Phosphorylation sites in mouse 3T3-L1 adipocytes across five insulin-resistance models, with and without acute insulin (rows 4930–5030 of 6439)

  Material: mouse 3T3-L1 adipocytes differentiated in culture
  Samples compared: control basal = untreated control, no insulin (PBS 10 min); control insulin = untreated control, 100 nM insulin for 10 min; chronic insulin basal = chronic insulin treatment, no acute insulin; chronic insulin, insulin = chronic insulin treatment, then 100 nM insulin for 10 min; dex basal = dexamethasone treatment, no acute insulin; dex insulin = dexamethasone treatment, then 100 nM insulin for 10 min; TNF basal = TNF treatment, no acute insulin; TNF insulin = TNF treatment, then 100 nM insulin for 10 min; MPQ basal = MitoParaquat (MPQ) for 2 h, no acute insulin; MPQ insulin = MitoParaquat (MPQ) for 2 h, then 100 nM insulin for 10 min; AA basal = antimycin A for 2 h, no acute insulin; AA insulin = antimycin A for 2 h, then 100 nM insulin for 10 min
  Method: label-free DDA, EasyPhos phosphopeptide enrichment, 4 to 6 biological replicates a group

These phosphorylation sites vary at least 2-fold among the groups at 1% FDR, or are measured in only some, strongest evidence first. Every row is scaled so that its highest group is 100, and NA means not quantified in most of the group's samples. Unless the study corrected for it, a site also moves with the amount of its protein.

gene	site	accession	protein name	control basal	control insulin	chronic insulin basal	chronic insulin, insulin	dex basal	dex insulin	TNF basal	TNF insulin	MPQ basal	MPQ insulin	AA basal	AA insulin
Tle3	T334	Q08122	Transducin-like enhancer protein 3	59	45	100	89	56	60	48	34	46	36	33	26
Smn1	S5	P97801	Survival motor neuron protein	92	78	64	67	39	37	97	100	46	NA	36	32
Nfrkb	S884	Q6PIJ4	Nuclear factor related to kappa-B-binding protein	58	93	51	58	84	100	56	66	54	80	43	57
Rictor	S21	Q6QI06	Rapamycin-insensitive companion of mTOR	78	87	34	37	95	100	55	76	66	61	57	64
Fkbpl	S38	O35450	FK506-binding protein-like	63	70	51	61	48	50	100	94	72	84	71	71
Prune2	S594	Q52KR3	Protein prune homolog 2	58	55	68	64	100	81	90	81	34	64	37	43
Sparcl1	S163	P70663	SPARC-like protein 1	60	53	96	82	NA	NA	64	49	78	68	100	57
Kgd4	S60	Q9CQX8	Alpha-ketoglutarate dehydrogenase component 4	50	NA	47	30	100	74	54	42	58	55	60	45
Acsl1	T280	P41216	Long-chain-fatty-acid--CoA ligase 1	100	100	53	29	51	49	22	38	62	72	67	23
Vim	S438	P20152	Vimentin	41	41	52	40	100	79	70	59	45	46	76	51
Mtor	T2446	Q9JLN9	Serine/threonine-protein kinase mTOR	38	62	NA	74	39	82	NA	78	32	74	32	100
Sec16a	S2101	E9QAT4	Protein transport protein Sec16A	49	75	50	64	60	70	39	48	53	70	88	100
Bclaf1	Y283	Q8K019	Bcl-2-associated transcription factor 1	28	22	62	43	99	57	88	41	75	61	100	53
Eif4ebp1	S82	Q60876	Eukaryotic translation initiation factor 4E-binding protein 1	46	100	52	36	24	42	39	45	46	95	48	68
Ark2n	T80	Q8BH50	Protein ARK2N	60	NA	94	100	61	NA	89	52	68	23	96	43
Rnh1	S2	Q91VI7	Ribonuclease inhibitor	63	81	54	60	71	89	75	100	47	70	39	44
Slc1a5	S506	P51912	Neutral amino acid transporter B(0)	52	46	61	49	100	99	51	52	60	53	55	50
Ppp1r35	S46	Q9D8C8	Protein phosphatase 1 regulatory subunit 35	50	41	NA	76	NA	36	30	95	37	100	NA	30
Dnttip2	T348	Q8R2M2	Deoxynucleotidyltransferase terminal-interacting protein 2	40	51	40	45	43	54	NA	100	23	31	34	NA
Ppig	S354 and/or T356	A2AR02	Peptidyl-prolyl cis-trans isomerase G	40	42	47	30	100	78	40	28	55	40	70	69
Aebp2	S21	Q9Z248	Zinc finger protein AEBP2	67	72	100	91	53	54	84	90	62	55	49	46
Tmf1	S926	B9EKI3	TATA element modulatory factor	52	37	100	86	42	33	77	56	52	45	56	46
Pcm1	S1787	Q9R0L6	Pericentriolar material 1 protein	55	43	33	52	49	26	100	60	54	41	96	82
Fbxo5	T288 and/or T289 and/or Y292	Q7TSG3	F-box only protein 5	NA	NA	NA	33	NA	NA	54	100	NA	26	NA	NA
Vim	S430	P20152	Vimentin	39	38	39	51	68	59	95	100	53	43	62	49
Lemd2	S149	Q6DVA0	LEM domain-containing protein 2	72	44	80	79	91	55	73	47	76	52	100	82
Srsf11	S394 and/or S396 and/or S398	E9Q6E5	Serine and arginine-rich splicing factor 11	77	59	56	37	100	74	50	38	87	68	75	82
Tsc22d4	S30	Q9EQN3	TSC22 domain family protein 4	30	78	39	41	31	77	41	76	30	100	28	59
Nr2c2	T352	P49117	Nuclear receptor subfamily 2 group C member 2	72	59	35	35	100	96	44	41	55	39	53	47
Ttc7b	S677	E9Q6P5	Tetratricopeptide repeat protein 7B	98	100	57	47	64	81	64	78	95	89	89	95
Gys1	S649	Q9Z1E4	Glycogen [starch] synthase, muscle	100	92	58	58	56	41	38	45	72	64	62	62
Eif4b	S183	Q8BGD9	Eukaryotic translation initiation factor 4B	65	47	93	92	80	54	86	71	76	63	100	83
Hspa9	S378 and/or T390	P38647	Stress-70 protein, mitochondrial	45	44	43	31	63	36	82	100	40	34	38	63
Cep350	S691	E9Q309	Centrosome-associated protein 350	41	40	72	71	100	74	77	76	59	51	61	54
Gorasp1	S277	Q91X51	Golgi reassembly-stacking protein 1	55	100	54	72	67	89	43	80	56	75	37	71
Gli3	S93	Q61602	Transcriptional activator GLI3	67	51	50	53	61	48	100	78	88	79	96	63
Ksr1	S320	Q61097	Kinase suppressor of Ras 1	100	60	67	76	46	43	83	74	87	55	59	48
Ankrd11	S1070	E9Q4F7	Ankyrin repeat domain-containing protein 11	NA	58	NA	NA	42	82	NA	31	NA	46	65	100
Tacc2	S933	Q9JJG0	Transforming acidic coiled-coil-containing protein 2	44	53	65	72	100	92	39	47	37	44	41	55
Dennd1a	S538	Q8K382	DENN domain-containing protein 1A	NA	100	NA	NA	NA	41	NA	18	NA	54	NA	19
Stat5a	S128	P42230	Signal transducer and activator of transcription 5A	100	96	59	45	81	83	69	79	85	86	73	75
Ywhae	S65	P62259	14-3-3 protein epsilon	64	78	91	100	53	49	71	64	63	62	67	64
Flna	S2327	Q8BTM8	Filamin-A	81	76	67	91	36	38	76	100	63	64	64	60
Dmrta2	T195	A2A9A2	Doublesex- and mab-3-related transcription factor A2	NA	63	NA	NA	25	35	NA	100	NA	NA	NA	56
Ramac	S5	Q9CQY2	RNA guanine-N7 methyltransferase activating subunit	62	45	43	49	100	99	89	87	49	41	51	36
Psd	S720	Q5DTT2	PH and SEC7 domain-containing protein 1	100	79	61	51	42	41	48	39	98	68	78	84
Ubr4	T2712	A2AN08	E3 ubiquitin-protein ligase UBR4	53	33	100	60	45	35	51	98	53	31	35	45
Hebp1	S111	Q9R257	Heme-binding protein 1	53	50	74	100	51	47	51	44	64	63	68	60
Srrm1	S461 and/or S463	Q52KI8	Serine/arginine repetitive matrix protein 1	79	60	53	40	100	86	45	26	89	64	83	99
Spag9	S203	Q58A65	C-Jun-amino-terminal kinase-interacting protein 4	47	66	NA	NA	25	100	44	80	45	64	NA	23
Myo9b	S1371	Q9QY06	Unconventional myosin-IXb	67	86	55	71	32	58	65	77	46	55	78	100
Tfe3	S557	Q64092	Transcription factor E3	49	28	61	43	58	38	100	82	62	36	53	40
Znf106	T1389	O88466	Zinc finger protein 106	NA	NA	37	NA	86	NA	70	75	100	51	11	88
Fscn1	S39	Q61553	Fascin	65	65	57	43	35	32	92	100	58	47	51	62
Cavin1	Y158	O54724	Caveolae-associated protein 1	52	39	69	62	100	60	NA	24	51	57	63	64
Cep170b	S1186	Q80U49	Centrosomal protein of 170 kDa protein B	48	61	43	57	68	100	63	73	40	74	46	65
Nufip1	S394	Q9QXX8	FMR1-interacting protein NUFIP1	58	57	49	85	44	40	100	66	53	28	41	69
Bcr	S122	Q6PAJ1	Breakpoint cluster region protein	70	57	53	52	43	40	100	96	65	42	64	NA
Mief1	S59	Q8BGV8	Mitochondrial dynamics protein MID51	83	55	100	74	71	66	78	60	70	40	45	40
Akap12	S489	Q9WTQ5	A-kinase anchor protein 12	86	75	82	75	42	26	82	74	95	94	100	71
Atp5f1a	S521	Q03265	ATP synthase F(1) complex subunit alpha, mitochondrial	57	55	45	44	100	87	41	39	53	39	43	46
Tmem94	S444 and/or S445	Q7TSH8	Transmembrane protein 94	100	73	56	43	36	39	51	45	79	60	75	74
Rbbp6	S769 and/or S771 and/or S773	P97868	E3 ubiquitin-protein ligase RBBP6	69	55	56	47	100	93	53	44	77	71	86	80
Akap1	T423	O08715	A-kinase anchor protein 1, mitochondrial	100	66	NA	22	40	23	NA	NA	45	70	NA	50
Grk5	S589	Q8VEB1	G protein-coupled receptor kinase 5	98	100	82	73	36	46	65	93	91	83	82	92
Ahnak	T5569	E9Q616	AHNAK nucleoprotein	24	47	39	62	26	67	45	44	45	100	39	53
Arhgap31	S343	A6X8Z5	Rho GTPase-activating protein 31	49	48	NA	47	NA	NA	100	90	49	44	49	42
Lemd2	S150	Q6DVA0	LEM domain-containing protein 2	72	45	82	81	90	54	72	48	76	52	100	82
Atrx	S1512	Q61687	Transcriptional regulator ATRX	73	70	42	29	NA	49	100	98	45	65	53	49
Srrm2	S982	Q8BTI8	Serine/arginine repetitive matrix protein 2	NA	12	NA	10	38	44	13	100	NA	17	26	NA
Ep400	S735	Q8CHI8	E1A-binding protein p400	100	88	34	40	54	62	58	73	78	63	68	82
Pgm5	T120	Q8BZF8	Phosphoglucomutase-like protein 5	100	92	49	70	91	90	25	NA	99	73	84	85
Ints12	S356	Q9D168	Integrator complex subunit 12	17	NA	100	NA	44	62	28	48	16	NA	59	NA
Nectin2	S424	P32507	Nectin-2	23	31	100	53	55	63	41	81	44	58	31	55
Dennd4a	S1584	E9Q8V6	DENN domain containing 4A	33	100	93	67	24	93	37	88	NA	81	40	95
Tp53bp1	T1669	P70399	TP53-binding protein 1	92	72	64	69	46	39	NA	NA	100	86	55	60
Oxsr1	S355	Q6P9R2	Serine/threonine-protein kinase OSR1	NA	NA	NA	23	NA	NA	NA	100	NA	NA	NA	NA
Kmt2c	S46	Q8BRH4	Histone-lysine N-methyltransferase 2C	75	61	40	35	90	100	60	49	68	66	68	67
Slc7a6	S32	Q8BGK6	Y+L amino acid transporter 2	100	75	98	90	55	49	85	86	91	77	87	86
Usp24	S2601	B1AY13	Ubiquitin carboxyl-terminal hydrolase 24	100	NA	NA	NA	NA	33	28	NA	42	44	NA	NA
Ybx3	S2	Q9JKB3	Y-box-binding protein 3	53	42	67	72	71	59	100	81	53	49	55	44
Ccser2	S703	Q3UHI0	Serine-rich coiled-coil domain-containing protein 2	63	90	38	NA	53	61	67	95	62	100	73	95
Als2	S486	Q920R0	Alsin	99	86	58	48	44	39	58	62	100	71	57	47
Arid1a	S1605	A2BH40	AT-rich interactive domain-containing protein 1A	44	99	46	66	44	100	33	38	49	76	55	83
Jpt2	S69	Q6PGH2	Jupiter microtubule associated homolog 2	NA	NA	NA	NA	NA	NA	34	NA	NA	NA	100	77
Eif3g	S264	Q9Z1D1	Eukaryotic translation initiation factor 3 subunit G	57	57	100	99	70	60	67	60	47	53	64	51
Rif1	S1565	Q6PR54	Telomere-associated protein RIF1	41	77	40	50	56	100	43	70	34	69	NA	56
Wdr24	S594 and/or S598	Q8CFJ9	GATOR2 complex protein WDR24	100	80	63	61	52	47	50	55	90	70	59	55
Safb	T28	D3YXK2	Scaffold attachment factor B1	100	79	61	NA	NA	NA	63	NA	36	92	43	15
Zeb2	S707	Q9R0G7	Zinc finger E-box-binding homeobox 2	55	48	51	67	25	25	87	65	59	63	100	46
Dbi	S2	P31786	Acyl-CoA-binding protein	65	56	31	69	70	57	100	87	56	53	67	53
Ahnak	S5607	E9Q616	AHNAK nucleoprotein	59	50	90	100	44	36	63	76	60	52	59	54
Lbr	S67	Q3U9G9	Delta(14)-sterol reductase LBR	98	70	100	77	31	34	92	82	84	62	73	60
Tax1bp3	T10	Q9DBG9	Tax1-binding protein 3	24	NA	61	NA	NA	NA	100	NA	NA	NA	96	NA
Map3k1	S518	P53349	Mitogen-activated protein kinase kinase kinase 1	NA	100	NA	NA	NA	35	NA	57	35	74	NA	61
Numa1	S1221	E9Q7G0	Nuclear mitotic apparatus protein 1	61	56	NA	NA	100	99	62	57	64	50	61	45
Eif4b	S93	Q8BGD9	Eukaryotic translation initiation factor 4B	62	36	100	80	59	45	85	77	63	61	75	55
Mybbp1a	T1256	Q7TPV4	Myb-binding protein 1A	NA	16	NA	NA	NA	10	100	52	NA	19	NA	6
Grk5	S586	Q8VEB1	G protein-coupled receptor kinase 5	98	100	63	73	36	46	66	93	91	83	82	92
Tcof1	S843	O08784	Treacle protein	57	46	65	57	77	58	100	83	67	62	61	62
Rfc2	S103	Q9WUK4	Replication factor C subunit 2	25	43	80	100	NA	26	44	51	27	33	NA	27